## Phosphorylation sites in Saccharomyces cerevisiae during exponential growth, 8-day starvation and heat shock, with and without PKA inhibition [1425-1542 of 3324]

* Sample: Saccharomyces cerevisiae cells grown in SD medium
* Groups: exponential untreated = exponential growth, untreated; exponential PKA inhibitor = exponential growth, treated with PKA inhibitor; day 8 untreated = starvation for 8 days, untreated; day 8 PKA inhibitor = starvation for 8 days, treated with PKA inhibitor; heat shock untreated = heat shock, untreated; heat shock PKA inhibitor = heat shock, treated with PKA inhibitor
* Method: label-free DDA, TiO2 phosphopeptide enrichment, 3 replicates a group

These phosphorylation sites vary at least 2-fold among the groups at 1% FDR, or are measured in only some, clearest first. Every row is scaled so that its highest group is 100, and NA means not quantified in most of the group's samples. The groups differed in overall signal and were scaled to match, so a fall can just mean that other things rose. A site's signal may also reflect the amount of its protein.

* KKQ8 S241 – Probable serine/threonine-protein kinase KKQ8 [P36004]: exponential untreated = 32, exponential PKA inhibitor = 28, day 8 untreated = 28, day 8 PKA inhibitor = 100, heat shock untreated = 45, heat shock PKA inhibitor = 18
* YPL247C S65 – WD repeat-containing protein YPL247C [Q12523]: exponential untreated = 24, exponential PKA inhibitor = 20, day 8 untreated = 100, day 8 PKA inhibitor = 34, heat shock untreated = 15, heat shock PKA inhibitor = 16
* WHI4 S274 – Protein WHI4 [Q07655]: exponential untreated = 100, exponential PKA inhibitor = NA, day 8 untreated = 52, day 8 PKA inhibitor = 15, heat shock untreated = 53, heat shock PKA inhibitor = 24
* YGR237C T638 – Uncharacterized protein YGR237C [P50089]: exponential untreated = NA, exponential PKA inhibitor = NA, day 8 untreated = 36, day 8 PKA inhibitor = 100, heat shock untreated = 17, heat shock PKA inhibitor = 28
* MGA2 S800 – Protein MGA2 [P40578]: exponential untreated = 100, exponential PKA inhibitor = 77, day 8 untreated = 15, day 8 PKA inhibitor = 51, heat shock untreated = 83, heat shock PKA inhibitor = 96
* SMY1 S566 and/or S570 – Kinesin-related protein SMY1 [P32364]: exponential untreated = 100, exponential PKA inhibitor = 64, day 8 untreated = 16, day 8 PKA inhibitor = 46, heat shock untreated = 39, heat shock PKA inhibitor = 16
* PDR15 T853 – ATP-dependent permease PDR15 [Q04182]: exponential untreated = NA, exponential PKA inhibitor = NA, day 8 untreated = 17, day 8 PKA inhibitor = 100, heat shock untreated = 11, heat shock PKA inhibitor = NA
* EIS1 S19 – Eisosome protein 1 [Q05050]: exponential untreated = 22, exponential PKA inhibitor = 27, day 8 untreated = 100, day 8 PKA inhibitor = 39, heat shock untreated = 12, heat shock PKA inhibitor = 26
* RPS31 S57 – Ubiquitin-ribosomal protein eS31 fusion protein [P05759]: exponential untreated = 16, exponential PKA inhibitor = 19, day 8 untreated = 100, day 8 PKA inhibitor = NA, heat shock untreated = 20, heat shock PKA inhibitor = 24
* AKL1 S1048 – Serine/threonine-protein kinase AKL1 [P38080]: exponential untreated = 27, exponential PKA inhibitor = 30, day 8 untreated = 100, day 8 PKA inhibitor = 26, heat shock untreated = 31, heat shock PKA inhibitor = 18
* JIP4 S86 – Uncharacterized protein JIP4 [Q03361]: exponential untreated = 18, exponential PKA inhibitor = NA, day 8 untreated = 12, day 8 PKA inhibitor = 100, heat shock untreated = 12, heat shock PKA inhibitor = 29
* SEC16 S841 – COPII coat assembly protein SEC16 [P48415]: exponential untreated = 61, exponential PKA inhibitor = 7, day 8 untreated = 34, day 8 PKA inhibitor = 100, heat shock untreated = 16, heat shock PKA inhibitor = 33
* PFK26 T157 – 6-phosphofructo-2-kinase 1 [P40433]: exponential untreated = NA, exponential PKA inhibitor = NA, day 8 untreated = 12, day 8 PKA inhibitor = 100, heat shock untreated = NA, heat shock PKA inhibitor = NA
* FYV8 S675 – Protein FYV8 [P46949]: exponential untreated = 63, exponential PKA inhibitor = 80, day 8 untreated = NA, day 8 PKA inhibitor = 15, heat shock untreated = 100, heat shock PKA inhibitor = 62
* YEL043W T154 – Uncharacterized protein YEL043W [P32618]: exponential untreated = 100, exponential PKA inhibitor = 79, day 8 untreated = 16, day 8 PKA inhibitor = 45, heat shock untreated = 54, heat shock PKA inhibitor = 83
* YMR295C S14 – Uncharacterized protein YMR295C [Q03559]: exponential untreated = 100, exponential PKA inhibitor = 31, day 8 untreated = NA, day 8 PKA inhibitor = NA, heat shock untreated = 9, heat shock PKA inhibitor = 12
* EFT1 T763 – Elongation factor 2 [P32324]: exponential untreated = 25, exponential PKA inhibitor = 21, day 8 untreated = 80, day 8 PKA inhibitor = 34, heat shock untreated = 100, heat shock PKA inhibitor = 94
* PKH2 S1009 – Serine/threonine-protein kinase PKH2 [Q12236]: exponential untreated = 35, exponential PKA inhibitor = 15, day 8 untreated = 100, day 8 PKA inhibitor = 47, heat shock untreated = 30, heat shock PKA inhibitor = 24
* SPA2 S961 – Protein SPA2 [P23201]: exponential untreated = 100, exponential PKA inhibitor = 36, day 8 untreated = NA, day 8 PKA inhibitor = 9, heat shock untreated = 34, heat shock PKA inhibitor = 19
* VBA4 S106 – Vacuolar basic amino acid transporter 4 [Q04602]: exponential untreated = 39, exponential PKA inhibitor = 72, day 8 untreated = 24, day 8 PKA inhibitor = 18, heat shock untreated = 75, heat shock PKA inhibitor = 100
* DCK1 S1889 – DOCK-like protein 1 [Q06409]: exponential untreated = 11, exponential PKA inhibitor = NA, day 8 untreated = 100, day 8 PKA inhibitor = NA, heat shock untreated = NA, heat shock PKA inhibitor = NA
* PAT1 S457 – Deadenylation-dependent mRNA-decapping factor PAT1 [P25644]: exponential untreated = 100, exponential PKA inhibitor = 29, day 8 untreated = 13, day 8 PKA inhibitor = NA, heat shock untreated = 44, heat shock PKA inhibitor = 18
* EFR3 S564 – Protein EFR3 [Q03653]: exponential untreated = 91, exponential PKA inhibitor = 69, day 8 untreated = 7, day 8 PKA inhibitor = 32, heat shock untreated = 100, heat shock PKA inhibitor = 66
* NUM1 S2424 – Nuclear migration protein NUM1 [Q00402]: exponential untreated = NA, exponential PKA inhibitor = NA, day 8 untreated = 100, day 8 PKA inhibitor = 19, heat shock untreated = 20, heat shock PKA inhibitor = NA
* WHI4 S283 – Protein WHI4 [Q07655]: exponential untreated = 94, exponential PKA inhibitor = 100, day 8 untreated = 81, day 8 PKA inhibitor = 26, heat shock untreated = 27, heat shock PKA inhibitor = 23
* HRK1 S160 – Serine/threonine-protein kinase HRK1 [Q08732]: exponential untreated = 22, exponential PKA inhibitor = 19, day 8 untreated = 100, day 8 PKA inhibitor = 30, heat shock untreated = 22, heat shock PKA inhibitor = 11
* RTC1 S1129 and/or S1133 – Restriction of telomere capping protein 1 [Q08281]: exponential untreated = 20, exponential PKA inhibitor = 23, day 8 untreated = 100, day 8 PKA inhibitor = 93, heat shock untreated = 21, heat shock PKA inhibitor = 12
* ORM1 S32 – Protein ORM1 [P53224]: exponential untreated = 100, exponential PKA inhibitor = 60, day 8 untreated = NA, day 8 PKA inhibitor = 14, heat shock untreated = 48, heat shock PKA inhibitor = 20
* BIT2 S137 – Probable target of rapamycin complex 2 subunit BIT2 [P38346]: exponential untreated = 9, exponential PKA inhibitor = NA, day 8 untreated = 22, day 8 PKA inhibitor = 100, heat shock untreated = 19, heat shock PKA inhibitor = 23
* RIM15 S733 – Serine/threonine-protein kinase RIM15 [P43565]: exponential untreated = 28, exponential PKA inhibitor = 12, day 8 untreated = 22, day 8 PKA inhibitor = 100, heat shock untreated = 15, heat shock PKA inhibitor = NA
* MDG1 S263 – Signal transduction protein MDG1 [P53885]: exponential untreated = 10, exponential PKA inhibitor = 11, day 8 untreated = 100, day 8 PKA inhibitor = 25, heat shock untreated = 23, heat shock PKA inhibitor = 23
* RPS13 S12 – Small ribosomal subunit protein uS15 [P05756]: exponential untreated = 100, exponential PKA inhibitor = 98, day 8 untreated = NA, day 8 PKA inhibitor = 16, heat shock untreated = NA, heat shock PKA inhibitor = NA
* ASK1 S155 – DASH complex subunit ASK1 [P35734]: exponential untreated = 77, exponential PKA inhibitor = 100, day 8 untreated = 30, day 8 PKA inhibitor = 16, heat shock untreated = 85, heat shock PKA inhibitor = 38
* JSN1 S160 – Protein JSN1 [P47135]: exponential untreated = 87, exponential PKA inhibitor = 100, day 8 untreated = 15, day 8 PKA inhibitor = 30, heat shock untreated = 88, heat shock PKA inhibitor = 66
* BOI1 S216 – BEM1-interacting protein 1 [P38041]: exponential untreated = 19, exponential PKA inhibitor = 100, day 8 untreated = NA, day 8 PKA inhibitor = NA, heat shock untreated = 17, heat shock PKA inhibitor = 28
* AVL9 S560 – Late secretory pathway protein AVL9 [Q12500]: exponential untreated = 17, exponential PKA inhibitor = 31, day 8 untreated = 100, day 8 PKA inhibitor = 53, heat shock untreated = 28, heat shock PKA inhibitor = 30
* YRO2 S302 – Protein YRO2 [P38079]: exponential untreated = 27, exponential PKA inhibitor = 28, day 8 untreated = 100, day 8 PKA inhibitor = 21, heat shock untreated = 32, heat shock PKA inhibitor = 22
* NUP100 S783 – Nucleoporin NUP100/NSP100 [Q02629]: exponential untreated = 100, exponential PKA inhibitor = 74, day 8 untreated = 22, day 8 PKA inhibitor = 56, heat shock untreated = 97, heat shock PKA inhibitor = 87
* ALY1 S573 – Arrestin-related trafficking adapter 6 [P36117]: exponential untreated = 62, exponential PKA inhibitor = 71, day 8 untreated = 24, day 8 PKA inhibitor = 18, heat shock untreated = 100, heat shock PKA inhibitor = NA
* CWC2 S313 – Pre-mRNA-splicing factor CWC2 [Q12046]: exponential untreated = 11, exponential PKA inhibitor = NA, day 8 untreated = 100, day 8 PKA inhibitor = 83, heat shock untreated = 23, heat shock PKA inhibitor = 33
* SAS10 S339 – Something about silencing protein 10 [Q12136]: exponential untreated = 90, exponential PKA inhibitor = 58, day 8 untreated = 32, day 8 PKA inhibitor = 16, heat shock untreated = 100, heat shock PKA inhibitor = 29
* SOK1 S37 – Protein SOK1 [P40317]: exponential untreated = 19, exponential PKA inhibitor = 53, day 8 untreated = 100, day 8 PKA inhibitor = NA, heat shock untreated = NA, heat shock PKA inhibitor = NA
* HAL5 S395 – Serine/threonine-protein kinase HAL5 [P38970]: exponential untreated = NA, exponential PKA inhibitor = 18, day 8 untreated = 100, day 8 PKA inhibitor = 18, heat shock untreated = 21, heat shock PKA inhibitor = NA
* YSP2 S597 – Membrane-anchored lipid-binding protein YSP2 [Q06681]: exponential untreated = 28, exponential PKA inhibitor = 29, day 8 untreated = 19, day 8 PKA inhibitor = 34, heat shock untreated = 100, heat shock PKA inhibitor = 75
* MYO2 S545 – Myosin-2 [P19524]: exponential untreated = 24, exponential PKA inhibitor = 15, day 8 untreated = 40, day 8 PKA inhibitor = 100, heat shock untreated = 19, heat shock PKA inhibitor = 19
* TPM1 S112 – Tropomyosin-1 [P17536]: exponential untreated = 10, exponential PKA inhibitor = 18, day 8 untreated = 84, day 8 PKA inhibitor = 100, heat shock untreated = 16, heat shock PKA inhibitor = 86
* GPT2 S693 – Glycerol-3-phosphate O-acyltransferase 2 [P36148]: exponential untreated = 29, exponential PKA inhibitor = 57, day 8 untreated = 20, day 8 PKA inhibitor = 31, heat shock untreated = 61, heat shock PKA inhibitor = 100
* BOI2 S667 – BEM1-interacting protein 2 [P39969]: exponential untreated = 42, exponential PKA inhibitor = 35, day 8 untreated = 100, day 8 PKA inhibitor = 45, heat shock untreated = 25, heat shock PKA inhibitor = 22
* MNR2 S114 – Manganese resistance protein MNR2 [P35724]: exponential untreated = 35, exponential PKA inhibitor = 48, day 8 untreated = NA, day 8 PKA inhibitor = 17, heat shock untreated = 88, heat shock PKA inhibitor = 100
* PKC1 S623 – Protein kinase C-like 1 [P24583]: exponential untreated = NA, exponential PKA inhibitor = NA, day 8 untreated = 27, day 8 PKA inhibitor = 100, heat shock untreated = 16, heat shock PKA inhibitor = 38
* CRN1 S465 – Coronin-like protein [Q06440]: exponential untreated = 18, exponential PKA inhibitor = 25, day 8 untreated = 100, day 8 PKA inhibitor = NA, heat shock untreated = 23, heat shock PKA inhibitor = NA
* STP4 S360 – Zinc finger protein STP4 [Q07351]: exponential untreated = 16, exponential PKA inhibitor = 20, day 8 untreated = 100, day 8 PKA inhibitor = 78, heat shock untreated = 30, heat shock PKA inhibitor = 27
* UBP6 S383 – Ubiquitin carboxyl-terminal hydrolase 6 [P43593]: exponential untreated = NA, exponential PKA inhibitor = 18, day 8 untreated = 100, day 8 PKA inhibitor = 96, heat shock untreated = 52, heat shock PKA inhibitor = 65
* TGS1 S285 – Trimethylguanosine synthase [Q12052]: exponential untreated = 28, exponential PKA inhibitor = 18, day 8 untreated = 100, day 8 PKA inhibitor = 64, heat shock untreated = 58, heat shock PKA inhibitor = 45
* HBT1 S311 – Protein HBT1 [Q07653]: exponential untreated = NA, exponential PKA inhibitor = NA, day 8 untreated = 56, day 8 PKA inhibitor = 100, heat shock untreated = NA, heat shock PKA inhibitor = 11
* PRP21 S250 – Pre-mRNA-splicing factor PRP21 [P32524]: exponential untreated = 31, exponential PKA inhibitor = 12, day 8 untreated = 69, day 8 PKA inhibitor = 100, heat shock untreated = 33, heat shock PKA inhibitor = 45
* PEA2 S226 – Protein PEA2 [P40091]: exponential untreated = 91, exponential PKA inhibitor = 100, day 8 untreated = 49, day 8 PKA inhibitor = 22, heat shock untreated = 62, heat shock PKA inhibitor = 37
* SEC16 S678 – COPII coat assembly protein SEC16 [P48415]: exponential untreated = 66, exponential PKA inhibitor = 100, day 8 untreated = 20, day 8 PKA inhibitor = 27, heat shock untreated = 16, heat shock PKA inhibitor = 34
* ECM25 S436 – Protein ECM25 [P32525]: exponential untreated = 100, exponential PKA inhibitor = 49, day 8 untreated = 11, day 8 PKA inhibitor = 49, heat shock untreated = NA, heat shock PKA inhibitor = 63
* IST2 T856 and/or S859 – Increased sodium tolerance protein 2 [P38250]: exponential untreated = 13, exponential PKA inhibitor = NA, day 8 untreated = NA, day 8 PKA inhibitor = 100, heat shock untreated = 13, heat shock PKA inhibitor = 16
* KEL1 S94 – Kelch repeat-containing protein 1 [P38853]: exponential untreated = 100, exponential PKA inhibitor = 71, day 8 untreated = NA, day 8 PKA inhibitor = 16, heat shock untreated = 19, heat shock PKA inhibitor = 22
* SLK19 S216 – Kinetochore protein SLK19 [Q08581]: exponential untreated = 100, exponential PKA inhibitor = 57, day 8 untreated = NA, day 8 PKA inhibitor = NA, heat shock untreated = 40, heat shock PKA inhibitor = 18
* SGT1 S307 – Protein SGT1 [Q08446]: exponential untreated = 21, exponential PKA inhibitor = 14, day 8 untreated = 100, day 8 PKA inhibitor = 50, heat shock untreated = 26, heat shock PKA inhibitor = 55
* YCK3 S431 – Casein kinase I homolog 3 [P39962]: exponential untreated = 8, exponential PKA inhibitor = 20, day 8 untreated = 24, day 8 PKA inhibitor = 30, heat shock untreated = 20, heat shock PKA inhibitor = 100
* ABF1 S720 – ARS-binding factor 1 [P14164]: exponential untreated = 100, exponential PKA inhibitor = 76, day 8 untreated = 17, day 8 PKA inhibitor = 27, heat shock untreated = 75, heat shock PKA inhibitor = 61
* GLO3 S282 – ADP-ribosylation factor GTPase-activating protein GLO3 [P38682]: exponential untreated = 15, exponential PKA inhibitor = 14, day 8 untreated = 100, day 8 PKA inhibitor = 49, heat shock untreated = NA, heat shock PKA inhibitor = 26
* UBX7 T349 – UBX domain-containing protein 7 [P38349]: exponential untreated = 18, exponential PKA inhibitor = 96, day 8 untreated = 100, day 8 PKA inhibitor = 29, heat shock untreated = 52, heat shock PKA inhibitor = 84
* FLC2 S763 – Flavin carrier protein 2 [P39719]: exponential untreated = 74, exponential PKA inhibitor = 58, day 8 untreated = NA, day 8 PKA inhibitor = 14, heat shock untreated = 99, heat shock PKA inhibitor = 100
* SYG1 S859 – Protein SYG1 [P40528]: exponential untreated = 81, exponential PKA inhibitor = 48, day 8 untreated = 19, day 8 PKA inhibitor = 16, heat shock untreated = 100, heat shock PKA inhibitor = 70
* MSS4 T659 – Phosphatidylinositol 4-phosphate 5-kinase MSS4 [P38994]: exponential untreated = 18, exponential PKA inhibitor = 38, day 8 untreated = 25, day 8 PKA inhibitor = 86, heat shock untreated = 97, heat shock PKA inhibitor = 100
* PUF3 S207 – mRNA-binding protein PUF3 [Q07807]: exponential untreated = 52, exponential PKA inhibitor = 42, day 8 untreated = 100, day 8 PKA inhibitor = 17, heat shock untreated = 21, heat shock PKA inhibitor = 24
* MED2 S6 – Mediator of RNA polymerase II transcription subunit 2 [Q12124]: exponential untreated = 95, exponential PKA inhibitor = 100, day 8 untreated = 16, day 8 PKA inhibitor = 32, heat shock untreated = 36, heat shock PKA inhibitor = 49
* PDR16 S348 – Phosphatidylinositol transfer protein PDR16 [P53860]: exponential untreated = NA, exponential PKA inhibitor = 8, day 8 untreated = NA, day 8 PKA inhibitor = 100, heat shock untreated = NA, heat shock PKA inhibitor = 27
* PSH1 S191 – RING finger protein PSH1 [Q12161]: exponential untreated = NA, exponential PKA inhibitor = NA, day 8 untreated = 100, day 8 PKA inhibitor = 15, heat shock untreated = 12, heat shock PKA inhibitor = 22
* VSB1 T847 – Vacuolar basic amino acid transporter VSB1 [P53273]: exponential untreated = 23, exponential PKA inhibitor = 29, day 8 untreated = NA, day 8 PKA inhibitor = NA, heat shock untreated = 39, heat shock PKA inhibitor = 100
* SMY2 S602 – Protein SMY2 [P32909]: exponential untreated = 97, exponential PKA inhibitor = 100, day 8 untreated = NA, day 8 PKA inhibitor = NA, heat shock untreated = 18, heat shock PKA inhibitor = 23
* MHP1 S174 and/or S176 – MAP-homologous protein 1 [P43638]: exponential untreated = 100, exponential PKA inhibitor = 27, day 8 untreated = NA, day 8 PKA inhibitor = 14, heat shock untreated = 18, heat shock PKA inhibitor = 18
* RPL8B S126 – Large ribosomal subunit protein eL8B [P29453]: exponential untreated = NA, exponential PKA inhibitor = NA, day 8 untreated = 62, day 8 PKA inhibitor = 100, heat shock untreated = 15, heat shock PKA inhibitor = NA
* SLM2 T588 – Phosphatidylinositol 4,5-bisphosphate-binding protein SLM2 [P53955]: exponential untreated = 100, exponential PKA inhibitor = 66, day 8 untreated = 23, day 8 PKA inhibitor = NA, heat shock untreated = 37, heat shock PKA inhibitor = 78
* SIP1 S82 – SNF1 protein kinase subunit beta-1 [P32578]: exponential untreated = 7, exponential PKA inhibitor = NA, day 8 untreated = 45, day 8 PKA inhibitor = 100, heat shock untreated = 52, heat shock PKA inhibitor = 54
* MLF3 S322 – Protein MLF3 [P32047]: exponential untreated = 55, exponential PKA inhibitor = 100, day 8 untreated = 9, day 8 PKA inhibitor = 17, heat shock untreated = 11, heat shock PKA inhibitor = 21
* BBC1 S158 – Myosin tail region-interacting protein MTI1 [P47068]: exponential untreated = NA, exponential PKA inhibitor = NA, day 8 untreated = 25, day 8 PKA inhibitor = 100, heat shock untreated = 7, heat shock PKA inhibitor = 12
* TDA1 T504 – Serine/threonine-protein kinase TDA1 [Q03533]: exponential untreated = 63, exponential PKA inhibitor = 100, day 8 untreated = 34, day 8 PKA inhibitor = 16, heat shock untreated = 24, heat shock PKA inhibitor = 96
* ACF4 T239 – Assembly-complementing factor 4 [P47129]: exponential untreated = 25, exponential PKA inhibitor = NA, day 8 untreated = 100, day 8 PKA inhibitor = 30, heat shock untreated = 16, heat shock PKA inhibitor = NA
* ALY2 S1022 – Arrestin-related trafficking adapter 3 [P47029]: exponential untreated = 56, exponential PKA inhibitor = 100, day 8 untreated = 20, day 8 PKA inhibitor = 35, heat shock untreated = 69, heat shock PKA inhibitor = 87
* SKG6 S215 – Protein SKG6 [P32900]: exponential untreated = 100, exponential PKA inhibitor = 88, day 8 untreated = NA, day 8 PKA inhibitor = 13, heat shock untreated = 73, heat shock PKA inhibitor = 39
* SEC7 S1220 – ADP-ribosylation factor guanine nucleotide-exchange factor SEC7 [P11075]: exponential untreated = 89, exponential PKA inhibitor = 87, day 8 untreated = 9, day 8 PKA inhibitor = 53, heat shock untreated = 9, heat shock PKA inhibitor = 100
* DIG1 S126 – Down-regulator of invasive growth 1 [Q03063]: exponential untreated = 62, exponential PKA inhibitor = 100, day 8 untreated = NA, day 8 PKA inhibitor = NA, heat shock untreated = NA, heat shock PKA inhibitor = 14
* RGA2 S142 – Rho-type GTPase-activating protein 2 [Q06407]: exponential untreated = NA, exponential PKA inhibitor = NA, day 8 untreated = 61, day 8 PKA inhibitor = 100, heat shock untreated = 21, heat shock PKA inhibitor = NA
* BCK1 S1061 – Serine/threonine-protein kinase BCK1/SLK1/SSP31 [Q01389]: exponential untreated = 100, exponential PKA inhibitor = NA, day 8 untreated = 9, day 8 PKA inhibitor = 61, heat shock untreated = 49, heat shock PKA inhibitor = 31
* YMR124W S297 – Uncharacterized protein YMR124W [P39523]: exponential untreated = 100, exponential PKA inhibitor = 48, day 8 untreated = NA, day 8 PKA inhibitor = 28, heat shock untreated = 11, heat shock PKA inhibitor = NA
* TYE7 T233 and/or T237 – Transcription factor TYE7 [P33122]: exponential untreated = 73, exponential PKA inhibitor = 58, day 8 untreated = NA, day 8 PKA inhibitor = NA, heat shock untreated = 100, heat shock PKA inhibitor = 20
* GPH1 T31 – Glycogen phosphorylase [P06738]: exponential untreated = NA, exponential PKA inhibitor = NA, day 8 untreated = 100, day 8 PKA inhibitor = 30, heat shock untreated = NA, heat shock PKA inhibitor = NA
* YPI1 S133 – Type 1 phosphatases regulator YPI1 [P43587]: exponential untreated = 17, exponential PKA inhibitor = 27, day 8 untreated = 100, day 8 PKA inhibitor = 62, heat shock untreated = 27, heat shock PKA inhibitor = 48
* GIP4 S536 – GLC7-interacting protein 4 [P39732]: exponential untreated = 73, exponential PKA inhibitor = 68, day 8 untreated = 17, day 8 PKA inhibitor = 62, heat shock untreated = 36, heat shock PKA inhibitor = 100
* NNK1 S65 – Nitrogen network kinase 1 [P36003]: exponential untreated = 16, exponential PKA inhibitor = 21, day 8 untreated = 100, day 8 PKA inhibitor = 64, heat shock untreated = 19, heat shock PKA inhibitor = 14
* CUE5 S21 – Ubiquitin-binding protein CUE5 [Q08412]: exponential untreated = 36, exponential PKA inhibitor = 60, day 8 untreated = 100, day 8 PKA inhibitor = 30, heat shock untreated = 23, heat shock PKA inhibitor = 19
* SEC16 S370 – COPII coat assembly protein SEC16 [P48415]: exponential untreated = NA, exponential PKA inhibitor = 16, day 8 untreated = 100, day 8 PKA inhibitor = 84, heat shock untreated = 19, heat shock PKA inhibitor = 13
* EIS1 S775 – Eisosome protein 1 [Q05050]: exponential untreated = 74, exponential PKA inhibitor = 88, day 8 untreated = 82, day 8 PKA inhibitor = 100, heat shock untreated = 19, heat shock PKA inhibitor = 25
* ROM2 S372 – RHO1 GDP-GTP exchange protein 2 [P51862]: exponential untreated = 32, exponential PKA inhibitor = 30, day 8 untreated = 62, day 8 PKA inhibitor = 100, heat shock untreated = 9, heat shock PKA inhibitor = 15
* GPD1 S12 – Glycerol-3-phosphate dehydrogenase [NAD(+)] 1 [Q00055]: exponential untreated = 30, exponential PKA inhibitor = 45, day 8 untreated = 100, day 8 PKA inhibitor = 83, heat shock untreated = 22, heat shock PKA inhibitor = 33
* SOK1 S53 – Protein SOK1 [P40317]: exponential untreated = 35, exponential PKA inhibitor = 33, day 8 untreated = 83, day 8 PKA inhibitor = 100, heat shock untreated = 20, heat shock PKA inhibitor = 23
* SNF7 S213 – Vacuolar-sorting protein SNF7 [P39929]: exponential untreated = 22, exponential PKA inhibitor = 23, day 8 untreated = 83, day 8 PKA inhibitor = 100, heat shock untreated = 78, heat shock PKA inhibitor = 86
* ALK1 S303 – Serine/threonine-protein kinase Haspin homolog ALK1 [P43633]: exponential untreated = 100, exponential PKA inhibitor = 17, day 8 untreated = NA, day 8 PKA inhibitor = NA, heat shock untreated = 36, heat shock PKA inhibitor = 22
* BAG7 S352 – Rho-GTPase-activating protein BAG7 [Q12128]: exponential untreated = 23, exponential PKA inhibitor = 100, day 8 untreated = NA, day 8 PKA inhibitor = 56, heat shock untreated = 12, heat shock PKA inhibitor = 79
* BBC1 S631 – Myosin tail region-interacting protein MTI1 [P47068]: exponential untreated = 57, exponential PKA inhibitor = 100, day 8 untreated = NA, day 8 PKA inhibitor = NA, heat shock untreated = NA, heat shock PKA inhibitor = 15
* GPP1 S9 – Glycerol-1-phosphate phosphohydrolase 1 [P41277]: exponential untreated = 100, exponential PKA inhibitor = 90, day 8 untreated = 31, day 8 PKA inhibitor = 18, heat shock untreated = 70, heat shock PKA inhibitor = 66
* ZEO1 T22 – Protein ZEO1 [Q08245]: exponential untreated = 31, exponential PKA inhibitor = 26, day 8 untreated = 25, day 8 PKA inhibitor = 29, heat shock untreated = 95, heat shock PKA inhibitor = 100
* TUS1 S135 – Rho1 guanine nucleotide exchange factor TUS1 [Q06412]: exponential untreated = NA, exponential PKA inhibitor = NA, day 8 untreated = 51, day 8 PKA inhibitor = 100, heat shock untreated = 11, heat shock PKA inhibitor = NA
* REG1 S572 – Resistance to glucose repression protein 1 [Q00816]: exponential untreated = 100, exponential PKA inhibitor = 34, day 8 untreated = 38, day 8 PKA inhibitor = 76, heat shock untreated = 16, heat shock PKA inhibitor = 12
* BIR1 S587 – Chromosomal passenger complex protein BIR1 [P47134]: exponential untreated = 24, exponential PKA inhibitor = 15, day 8 untreated = 34, day 8 PKA inhibitor = 100, heat shock untreated = 55, heat shock PKA inhibitor = 61
* MSC3 S367 – Meiotic sister-chromatid recombination protein 3 [Q05812]: exponential untreated = NA, exponential PKA inhibitor = NA, day 8 untreated = 100, day 8 PKA inhibitor = 38, heat shock untreated = NA, heat shock PKA inhibitor = 8
* POG1 S314 – Transcriptional activator POG1 [P40473]: exponential untreated = 100, exponential PKA inhibitor = NA, day 8 untreated = 45, day 8 PKA inhibitor = 31, heat shock untreated = NA, heat shock PKA inhibitor = 11
* RTN2 S245 – Reticulon-like protein 2 [Q12443]: exponential untreated = NA, exponential PKA inhibitor = 73, day 8 untreated = 12, day 8 PKA inhibitor = 100, heat shock untreated = NA, heat shock PKA inhibitor = 55
* SYP1 S297 – Suppressor of yeast profilin deletion [P25623]: exponential untreated = 100, exponential PKA inhibitor = 57, day 8 untreated = NA, day 8 PKA inhibitor = 22, heat shock untreated = 99, heat shock PKA inhibitor = NA
* SKG6 S137 – Protein SKG6 [P32900]: exponential untreated = NA, exponential PKA inhibitor = 18, day 8 untreated = NA, day 8 PKA inhibitor = NA, heat shock untreated = 100, heat shock PKA inhibitor = 96
* SRP101 S235 – Signal recognition particle receptor subunit alpha homolog [P32916]: exponential untreated = NA, exponential PKA inhibitor = 15, day 8 untreated = 63, day 8 PKA inhibitor = 61, heat shock untreated = 100, heat shock PKA inhibitor = 76
* SOD1 S99 – Superoxide dismutase [Cu-Zn] [P00445]: exponential untreated = 9, exponential PKA inhibitor = 16, day 8 untreated = 100, day 8 PKA inhibitor = 22, heat shock untreated = 19, heat shock PKA inhibitor = 37